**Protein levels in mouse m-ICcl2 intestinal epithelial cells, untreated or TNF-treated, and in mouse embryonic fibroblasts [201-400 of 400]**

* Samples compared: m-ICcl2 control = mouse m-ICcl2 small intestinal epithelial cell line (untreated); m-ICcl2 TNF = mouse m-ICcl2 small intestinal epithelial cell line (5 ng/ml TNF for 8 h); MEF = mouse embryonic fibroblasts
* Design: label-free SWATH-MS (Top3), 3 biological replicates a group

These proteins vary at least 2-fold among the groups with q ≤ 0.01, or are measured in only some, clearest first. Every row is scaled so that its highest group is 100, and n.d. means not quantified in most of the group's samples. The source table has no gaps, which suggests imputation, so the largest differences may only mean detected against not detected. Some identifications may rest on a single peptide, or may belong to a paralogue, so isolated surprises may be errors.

* Bcl2l1 [Q64373]	m-ICcl2 control = 98, m-ICcl2 TNF = 100, MEF = 32
* Ube2v2 [Q9D2M8]	m-ICcl2 control = 24, m-ICcl2 TNF = 47, MEF = 100
* Trim25 [Q61510]	m-ICcl2 control = 90, m-ICcl2 TNF = 100, MEF = 39
* Plekha6 [Q7TQG1]	m-ICcl2 control = 100, m-ICcl2 TNF = 86, MEF = 25
* Mthfd1l [Q3V3R1]	m-ICcl2 control = 47, m-ICcl2 TNF = 46, MEF = 100
* Myl10 [Q62082]	m-ICcl2 control = 38, m-ICcl2 TNF = 37, MEF = 100
* Apool [Q78IK4]	m-ICcl2 control = 100, m-ICcl2 TNF = 88, MEF = 40
* Bag2 [Q91YN9]	m-ICcl2 control = 96, m-ICcl2 TNF = 100, MEF = 39
* Picalm [Q7M6Y3]	m-ICcl2 control = 100, m-ICcl2 TNF = 94, MEF = 44
* Tubb2a [Q7TMM9]	m-ICcl2 control = 33, m-ICcl2 TNF = 35, MEF = 100
* Nagk [Q9QZ08]	m-ICcl2 control = 100, m-ICcl2 TNF = 93, MEF = 37
* H2-D1 [P01899]	m-ICcl2 control = 33, m-ICcl2 TNF = 42, MEF = 100
* Prdx4 [O08807]	m-ICcl2 control = 47, m-ICcl2 TNF = 47, MEF = 100
* Fuom [Q8R2K1]	m-ICcl2 control = 98, m-ICcl2 TNF = 100, MEF = 19
* Dnaja1 [P63037]	m-ICcl2 control = 48, m-ICcl2 TNF = 50, MEF = 100
* Rap2b [P61226]	m-ICcl2 control = 84, m-ICcl2 TNF = 100, MEF = 36
* Cycs [P62897]	m-ICcl2 control = 100, m-ICcl2 TNF = 92, MEF = 36
* Cth [Q8VCN5]	m-ICcl2 control = 52, m-ICcl2 TNF = 43, MEF = 100
* Acsf2 [Q8VCW8]	m-ICcl2 control = 36, m-ICcl2 TNF = 40, MEF = 100
* Bgn [P28653]	m-ICcl2 control = 35, m-ICcl2 TNF = 39, MEF = 100
* Kpna2 [P52293]	m-ICcl2 control = 42, m-ICcl2 TNF = 48, MEF = 100
* Rbmx [Q9WV02]	m-ICcl2 control = 83, m-ICcl2 TNF = 100, MEF = 26
* Q91V76, Ester hydrolase C11orf54 homolog	m-ICcl2 control = 96, m-ICcl2 TNF = 100, MEF = 44
* Isoc2a [P85094]	m-ICcl2 control = 100, m-ICcl2 TNF = 81, MEF = 38
* Uqcrb [Q9D855]	m-ICcl2 control = 100, m-ICcl2 TNF = 96, MEF = 42
* Lpcat3 [Q91V01]	m-ICcl2 control = 100, m-ICcl2 TNF = 92, MEF = 46
* Znrd2 [P56873]	m-ICcl2 control = 99, m-ICcl2 TNF = 100, MEF = 47
* Mvp [Q9EQK5]	m-ICcl2 control = 100, m-ICcl2 TNF = 96, MEF = 42
* Aldh1l2 [Q8K009]	m-ICcl2 control = 50, m-ICcl2 TNF = 46, MEF = 100
* Cdk2 [P97377]	m-ICcl2 control = 33, m-ICcl2 TNF = 36, MEF = 100
* Ykt6 [Q9CQW1]	m-ICcl2 control = 45, m-ICcl2 TNF = 50, MEF = 100
* Sult1c2 [Q9D939]	m-ICcl2 control = 100, m-ICcl2 TNF = 83, MEF = 36
* Lima1 [Q9ERG0]	m-ICcl2 control = 51, m-ICcl2 TNF = 48, MEF = 100
* D2hgdh [Q8CIM3]	m-ICcl2 control = 100, m-ICcl2 TNF = 71, MEF = 27
* Fbn1 [Q61554]	m-ICcl2 control = 40, m-ICcl2 TNF = 41, MEF = 100
* Echdc2 [Q3TLP5]	m-ICcl2 control = 87, m-ICcl2 TNF = 100, MEF = 31
* Prex1 [Q69ZK0]	m-ICcl2 control = 99, m-ICcl2 TNF = 100, MEF = 47
* Stx7 [O70439]	m-ICcl2 control = 100, m-ICcl2 TNF = 95, MEF = 44
* Nipsnap2 [O55126]	m-ICcl2 control = 100, m-ICcl2 TNF = 82, MEF = 44
* Fermt1 [P59113]	m-ICcl2 control = 95, m-ICcl2 TNF = 100, MEF = 44
* Pak1 [O88643]	m-ICcl2 control = 36, m-ICcl2 TNF = 35, MEF = 100
* Hsd17b8 [P50171]	m-ICcl2 control = 100, m-ICcl2 TNF = 93, MEF = 42
* Iah1 [Q9DB29]	m-ICcl2 control = 99, m-ICcl2 TNF = 100, MEF = 43
* Mpc2 [Q9D023]	m-ICcl2 control = 100, m-ICcl2 TNF = 82, MEF = 32
* Sorbs2 [Q3UTJ2]	m-ICcl2 control = 98, m-ICcl2 TNF = 100, MEF = 48
* Babam1 [Q3UI43]	m-ICcl2 control = 34, m-ICcl2 TNF = 47, MEF = 100
* Dnajb4 [Q9D832]	m-ICcl2 control = 50, m-ICcl2 TNF = 47, MEF = 100
* Crkl [P47941]	m-ICcl2 control = 49, m-ICcl2 TNF = 53, MEF = 100
* Abce1 [P61222]	m-ICcl2 control = 50, m-ICcl2 TNF = 51, MEF = 100
* Oxct1 [Q9D0K2]	m-ICcl2 control = 52, m-ICcl2 TNF = 49, MEF = 100
* Dusp3 [Q9D7X3]	m-ICcl2 control = 97, m-ICcl2 TNF = 100, MEF = 45
* Hprt1 [P00493]	m-ICcl2 control = 93, m-ICcl2 TNF = 100, MEF = 48
* Cbr3 [Q8K354]	m-ICcl2 control = 100, m-ICcl2 TNF = 93, MEF = 44
* Atp6v1b2 [P62814]	m-ICcl2 control = 100, m-ICcl2 TNF = 89, MEF = 45
* Cisd1 [Q91WS0]	m-ICcl2 control = 100, m-ICcl2 TNF = 90, MEF = 40
* Fhl3 [Q9R059]	m-ICcl2 control = 48, m-ICcl2 TNF = 46, MEF = 100
* Mettl26 [Q9DCS2]	m-ICcl2 control = 98, m-ICcl2 TNF = 100, MEF = 45
* Pfkm [P47857]	m-ICcl2 control = 100, m-ICcl2 TNF = 95, MEF = 47
* Ndrg1 [Q62433]	m-ICcl2 control = 100, m-ICcl2 TNF = 78, MEF = 40
* Anln [Q8K298]	m-ICcl2 control = 44, m-ICcl2 TNF = 42, MEF = 100
* Dtymk [P97930]	m-ICcl2 control = 98, m-ICcl2 TNF = 100, MEF = 43
* Hmgb3 [O54879]	m-ICcl2 control = 100, m-ICcl2 TNF = 95, MEF = 45
* Niban1 [Q3UW53]	m-ICcl2 control = 100, m-ICcl2 TNF = 94, MEF = 39
* Myadm [O35682]	m-ICcl2 control = 45, m-ICcl2 TNF = 46, MEF = 100
* Ranbp3 [Q9CT10]	m-ICcl2 control = 49, m-ICcl2 TNF = 51, MEF = 100
* Rrm1 [P07742]	m-ICcl2 control = 48, m-ICcl2 TNF = 53, MEF = 100
* Dbn1 [Q9QXS6]	m-ICcl2 control = 52, m-ICcl2 TNF = 48, MEF = 100
* Acaa2 [Q8BWT1]	m-ICcl2 control = 100, m-ICcl2 TNF = 87, MEF = 39
* Bak1 [O08734]	m-ICcl2 control = 48, m-ICcl2 TNF = 39, MEF = 100
* Por [P37040]	m-ICcl2 control = 100, m-ICcl2 TNF = 88, MEF = 42
* Abracl [Q4KML4]	m-ICcl2 control = 44, m-ICcl2 TNF = 51, MEF = 100
* Gspt1 [Q8R050]	m-ICcl2 control = 50, m-ICcl2 TNF = 54, MEF = 100
* Nars1 [Q8BP47]	m-ICcl2 control = 51, m-ICcl2 TNF = 49, MEF = 100
* Capg [P24452]	m-ICcl2 control = 46, m-ICcl2 TNF = 55, MEF = 100
* Cotl1 [Q9CQI6]	m-ICcl2 control = 100, m-ICcl2 TNF = 97, MEF = 47
* Golm1 [Q91XA2]	m-ICcl2 control = 100, m-ICcl2 TNF = 89, MEF = 46
* Ak1 [Q9R0Y5]	m-ICcl2 control = 49, m-ICcl2 TNF = 44, MEF = 100
* Nhlrc3 [Q8CCH2]	m-ICcl2 control = 100, m-ICcl2 TNF = 75, MEF = 40
* Nme3 [Q9WV85]	m-ICcl2 control = 100, m-ICcl2 TNF = 93, MEF = 46
* Tcof1 [O08784]	m-ICcl2 control = 53, m-ICcl2 TNF = 49, MEF = 100
* Creg1 [O88668]	m-ICcl2 control = 86, m-ICcl2 TNF = 100, MEF = 33
* Vdac2 [Q60930]	m-ICcl2 control = 100, m-ICcl2 TNF = 99, MEF = 48
* Atp6v1e1 [P50518]	m-ICcl2 control = 96, m-ICcl2 TNF = 100, MEF = 49
* Pdk3 [Q922H2]	m-ICcl2 control = 41, m-ICcl2 TNF = 46, MEF = 100
* Col1a2 [Q01149]	m-ICcl2 control = 55, m-ICcl2 TNF = 38, MEF = 100
* Fkbp9 [Q9Z247]	m-ICcl2 control = 45, m-ICcl2 TNF = 40, MEF = 100
* Isca2 [Q9DCB8]	m-ICcl2 control = 100, m-ICcl2 TNF = 86, MEF = 40
* Mdp1 [Q9D967]	m-ICcl2 control = 100, m-ICcl2 TNF = 95, MEF = 47
* Hibadh [Q99L13]	m-ICcl2 control = 100, m-ICcl2 TNF = 90, MEF = 46
* Msln [Q61468]	m-ICcl2 control = 42, m-ICcl2 TNF = 49, MEF = 100
* Alb [P07724]	m-ICcl2 control = 49, m-ICcl2 TNF = 52, MEF = 100
* Rsu1 [Q01730]	m-ICcl2 control = 49, m-ICcl2 TNF = 49, MEF = 100
* Map2k3 [O09110]	m-ICcl2 control = 39, m-ICcl2 TNF = 42, MEF = 100
* Atp1a1 [Q8VDN2]	m-ICcl2 control = 100, m-ICcl2 TNF = 84, MEF = 44
* Nudt14 [Q9D142]	m-ICcl2 control = 100, m-ICcl2 TNF = 97, MEF = 44
* Anxa6 [P14824]	m-ICcl2 control = 57, m-ICcl2 TNF = 47, MEF = 100
* Shtn1 [Q8K2Q9]	m-ICcl2 control = 100, m-ICcl2 TNF = 90, MEF = 48
* Gla [P51569]	m-ICcl2 control = 99, m-ICcl2 TNF = 100, MEF = 46
* Ywhaq [P68254]	m-ICcl2 control = 98, m-ICcl2 TNF = 100, MEF = 47
* Pcmt1 [P23506]	m-ICcl2 control = 49, m-ICcl2 TNF = 53, MEF = 100
* Dock7 [Q8R1A4]	m-ICcl2 control = 50, m-ICcl2 TNF = 48, MEF = 100
* Col4a2 [P08122]	m-ICcl2 control = 62, m-ICcl2 TNF = 44, MEF = 100
* Aldh7a1 [Q9DBF1]	m-ICcl2 control = 47, m-ICcl2 TNF = 44, MEF = 100
* Fads2 [Q9Z0R9]	m-ICcl2 control = 100, m-ICcl2 TNF = 96, MEF = 49
* Atp6v1g1 [Q9CR51]	m-ICcl2 control = 100, m-ICcl2 TNF = 91, MEF = 46
* Myo1d [Q5SYD0]	m-ICcl2 control = 100, m-ICcl2 TNF = 86, MEF = 42
* Tkfc [Q8VC30]	m-ICcl2 control = 99, m-ICcl2 TNF = 100, MEF = 48
* Ckap5 [A2AGT5]	m-ICcl2 control = 48, m-ICcl2 TNF = 51, MEF = 100
* Aarsd1 [Q3THG9]	m-ICcl2 control = 80, m-ICcl2 TNF = 100, MEF = 48
* Gstz1 [Q9WVL0]	m-ICcl2 control = 98, m-ICcl2 TNF = 100, MEF = 47
* Acsl5 [Q8JZR0]	m-ICcl2 control = 100, m-ICcl2 TNF = 90, MEF = 49
* Trir [Q9D735]	m-ICcl2 control = 43, m-ICcl2 TNF = 39, MEF = 100
* Mrpl34 [Q99N91]	m-ICcl2 control = 100, m-ICcl2 TNF = 75, MEF = 31
* Heatr3 [Q8BQM4]	m-ICcl2 control = 42, m-ICcl2 TNF = 48, MEF = 100
* Cenpp [Q9CZ92]	m-ICcl2 control = 100, m-ICcl2 TNF = 83, MEF = 43
* Ptgr2 [Q8VDQ1]	m-ICcl2 control = 100, m-ICcl2 TNF = 96, MEF = 49
* Cd81 [P35762]	m-ICcl2 control = 100, m-ICcl2 TNF = 95, MEF = 48
* Pccb [Q99MN9]	m-ICcl2 control = 100, m-ICcl2 TNF = 80, MEF = 46
* Tjp2 [Q9Z0U1]	m-ICcl2 control = 100, m-ICcl2 TNF = 98, MEF = 48
* Slc7a5 [Q9Z127]	m-ICcl2 control = 48, m-ICcl2 TNF = 46, MEF = 100
* Lamp2 [P17047]	m-ICcl2 control = 100, m-ICcl2 TNF = 86, MEF = 46
* Dbi [P31786]	m-ICcl2 control = 92, m-ICcl2 TNF = 100, MEF = 46
* Gpx4 [O70325]	m-ICcl2 control = 100, m-ICcl2 TNF = 96, MEF = 48
* Gimap4 [Q99JY3]	m-ICcl2 control = 90, m-ICcl2 TNF = 100, MEF = 34
* Sypl1 [O09117]	m-ICcl2 control = 100, m-ICcl2 TNF = 85, MEF = 45
* Arrb2 [Q91YI4]	m-ICcl2 control = 46, m-ICcl2 TNF = 51, MEF = 100
* Ralb [Q9JIW9]	m-ICcl2 control = 94, m-ICcl2 TNF = 100, MEF = 39
* Vamp8 [O70404]	m-ICcl2 control = 100, m-ICcl2 TNF = 95, MEF = 47
* Cmc2 [Q8K199]	m-ICcl2 control = 100, m-ICcl2 TNF = 87, MEF = 42
* Knop1 [Q9Z2Q2]	m-ICcl2 control = 86, m-ICcl2 TNF = 100, MEF = 47
* Mpdu1 [Q9R0Q9]	m-ICcl2 control = 100, m-ICcl2 TNF = 85, MEF = 46
* Otud4 [B2RRE7]	m-ICcl2 control = 53, m-ICcl2 TNF = 46, MEF = 100
* Farp1 [F8VPU2]	m-ICcl2 control = 48, m-ICcl2 TNF = 51, MEF = 100
* Atp5f1d [Q9D3D9]	m-ICcl2 control = 100, m-ICcl2 TNF = 82, MEF = 47
* Tprn [A2AI08]	m-ICcl2 control = 100, m-ICcl2 TNF = 97, MEF = 43
* Cog5 [Q8C0L8]	m-ICcl2 control = 100, m-ICcl2 TNF = 82, MEF = 39
* Vwa5a [Q99KC8]	m-ICcl2 control = 99, m-ICcl2 TNF = 100, MEF = 46
* Suclg2 [Q9Z2I8]	m-ICcl2 control = 100, m-ICcl2 TNF = 77, MEF = 50
* Hnf4a [P49698]	m-ICcl2 control = 100, m-ICcl2 TNF = 88, MEF = 44
* Tmed4 [Q8R1V4]	m-ICcl2 control = 96, m-ICcl2 TNF = 100, MEF = 47
* Map1s [Q8C052]	m-ICcl2 control = 39, m-ICcl2 TNF = 48, MEF = 100
* Vwa1 [Q8R2Z5]	m-ICcl2 control = 100, m-ICcl2 TNF = 87, MEF = 45
* Sh2d4a [Q9D7V1]	m-ICcl2 control = 97, m-ICcl2 TNF = 100, MEF = 43
* Comtd1 [Q8BIG7]	m-ICcl2 control = 100, m-ICcl2 TNF = 99, MEF = 48
* Tbc1d15 [Q9CXF4]	m-ICcl2 control = 42, m-ICcl2 TNF = 55, MEF = 100
* Fabp5 [Q05816]	m-ICcl2 control = 49, m-ICcl2 TNF = 49, MEF = 100
* Yap1 [P46938]	m-ICcl2 control = 50, m-ICcl2 TNF = 57, MEF = 100
* Arg2 [O08691]	m-ICcl2 control = 100, m-ICcl2 TNF = 94, MEF = 50
* Slc38a2 [Q8CFE6]	m-ICcl2 control = 42, m-ICcl2 TNF = 52, MEF = 100
* Rnf181 [Q9CY62]	m-ICcl2 control = 85, m-ICcl2 TNF = 100, MEF = 46
* Naga [Q9QWR8]	m-ICcl2 control = 100, m-ICcl2 TNF = 84, MEF = 49
* Plin4 [O88492]	m-ICcl2 control = 100, m-ICcl2 TNF = 94, MEF = 48
* Hells [Q60848]	m-ICcl2 control = 39, m-ICcl2 TNF = 48, MEF = 100
* Jup [Q02257]	m-ICcl2 control = 100, m-ICcl2 TNF = 88, MEF = 45
* Fuca1 [Q99LJ1]	m-ICcl2 control = 100, m-ICcl2 TNF = 80, MEF = 46
* Patj [Q63ZW7]	m-ICcl2 control = 100, m-ICcl2 TNF = 86, MEF = 44
* Ppt2 [O35448]	m-ICcl2 control = 100, m-ICcl2 TNF = 98, MEF = 48
* Coa7 [Q921H9]	m-ICcl2 control = 62, m-ICcl2 TNF = 100, MEF = 49
* Vmp1 [Q99KU0]	m-ICcl2 control = 100, m-ICcl2 TNF = 78, MEF = 44
* Cpq [Q9WVJ3]	m-ICcl2 control = 44, m-ICcl2 TNF = 36, MEF = 100
* Cap1 [P40124]	m-ICcl2 control = 49, m-ICcl2 TNF = 63, MEF = 100
* Arhgap18 [Q8K0Q5]	m-ICcl2 control = 87, m-ICcl2 TNF = 100, MEF = 40
* Dap [Q91XC8]	m-ICcl2 control = 75, m-ICcl2 TNF = 100, MEF = 42
* Cbfb [Q08024]	m-ICcl2 control = 50, m-ICcl2 TNF = 49, MEF = 100
* Babam2 [Q8K3W0]	m-ICcl2 control = 85, m-ICcl2 TNF = 100, MEF = 47
* Ass1 [P16460]	m-ICcl2 control = 53, m-ICcl2 TNF = 44, MEF = 100
* Rabl3 [Q9D4V7]	m-ICcl2 control = 100, m-ICcl2 TNF = 90, MEF = 48
* Plpp2 [Q9DAX2]	m-ICcl2 control = 100, m-ICcl2 TNF = 99, MEF = 49
* Itm2b [O89051]	m-ICcl2 control = 100, m-ICcl2 TNF = 88, MEF = 49
* Uqcr10 [Q8R1I1]	m-ICcl2 control = 98, m-ICcl2 TNF = 100, MEF = 49
* Fhod1 [Q6P9Q4]	m-ICcl2 control = 50, m-ICcl2 TNF = 52, MEF = 100
* Wbp2 [P97765]	m-ICcl2 control = 92, m-ICcl2 TNF = 100, MEF = 44
* Amdhd2 [Q8JZV7]	m-ICcl2 control = 100, m-ICcl2 TNF = 88, MEF = 49
* Ptpn2 [Q06180]	m-ICcl2 control = 41, m-ICcl2 TNF = 53, MEF = 100
* Rhpn2 [Q8BWR8]	m-ICcl2 control = 86, m-ICcl2 TNF = 100, MEF = 42
* Osbp [Q3B7Z2]	m-ICcl2 control = 100, m-ICcl2 TNF = 95, MEF = 50
* Plcd1 [Q8R3B1]	m-ICcl2 control = 47, m-ICcl2 TNF = 47, MEF = 100
* Spint2 [Q9WU03]	m-ICcl2 control = 85, m-ICcl2 TNF = 100, MEF = 48
* Prkci [Q62074]	m-ICcl2 control = 90, m-ICcl2 TNF = 100, MEF = 50
* Nfkb2 [Q9WTK5]	m-ICcl2 control = 51, m-ICcl2 TNF = 100, MEF = 46
* Nampt [Q99KQ4]	m-ICcl2 control = 100, m-ICcl2 TNF = 89, MEF = 46
* Tppp [Q7TQD2]	m-ICcl2 control = 48, m-ICcl2 TNF = 49, MEF = 100
* Qtrt2 [B8ZXI1]	m-ICcl2 control = 45, m-ICcl2 TNF = 48, MEF = 100
* Gipc2 [Q9Z2H7]	m-ICcl2 control = 99, m-ICcl2 TNF = 100, MEF = 42
* Agfg1 [Q8K2K6]	m-ICcl2 control = 100, m-ICcl2 TNF = 88, MEF = 49
* Impdh1 [P50096]	m-ICcl2 control = 45, m-ICcl2 TNF = 55, MEF = 100
* Supv3l1 [Q80YD1]	m-ICcl2 control = 100, m-ICcl2 TNF = 84, MEF = 49
* Gatd3 [Q9D172]	m-ICcl2 control = 100, m-ICcl2 TNF = 91, MEF = 46
* Kank2 [Q8BX02]	m-ICcl2 control = 52, m-ICcl2 TNF = 49, MEF = 100
* Nle1 [Q8VEJ4]	m-ICcl2 control = 49, m-ICcl2 TNF = 62, MEF = 100
* Cc2d1a [Q8K1A6]	m-ICcl2 control = 45, m-ICcl2 TNF = 48, MEF = 100
* Ebp [P70245]	m-ICcl2 control = 100, m-ICcl2 TNF = 89, MEF = 50
* Abcb8 [Q9CXJ4]	m-ICcl2 control = 99, m-ICcl2 TNF = 100, MEF = 45
* Tspan31 [Q9CQ88]	m-ICcl2 control = 100, m-ICcl2 TNF = 91, MEF = 45
* Mmut [P16332]	m-ICcl2 control = 100, m-ICcl2 TNF = 96, MEF = 49
* Cpped1 [Q8BFS6]	m-ICcl2 control = 100, m-ICcl2 TNF = 93, MEF = 47
* Mustn1 [Q99JI1]	m-ICcl2 control = 48, m-ICcl2 TNF = 51, MEF = 100
* Arhgef1 [Q61210]	m-ICcl2 control = 68, m-ICcl2 TNF = 48, MEF = 100
* Elp2 [Q91WG4]	m-ICcl2 control = 50, m-ICcl2 TNF = 59, MEF = 100
* Fam20b [Q8VCS3]	m-ICcl2 control = 100, m-ICcl2 TNF = 90, MEF = 50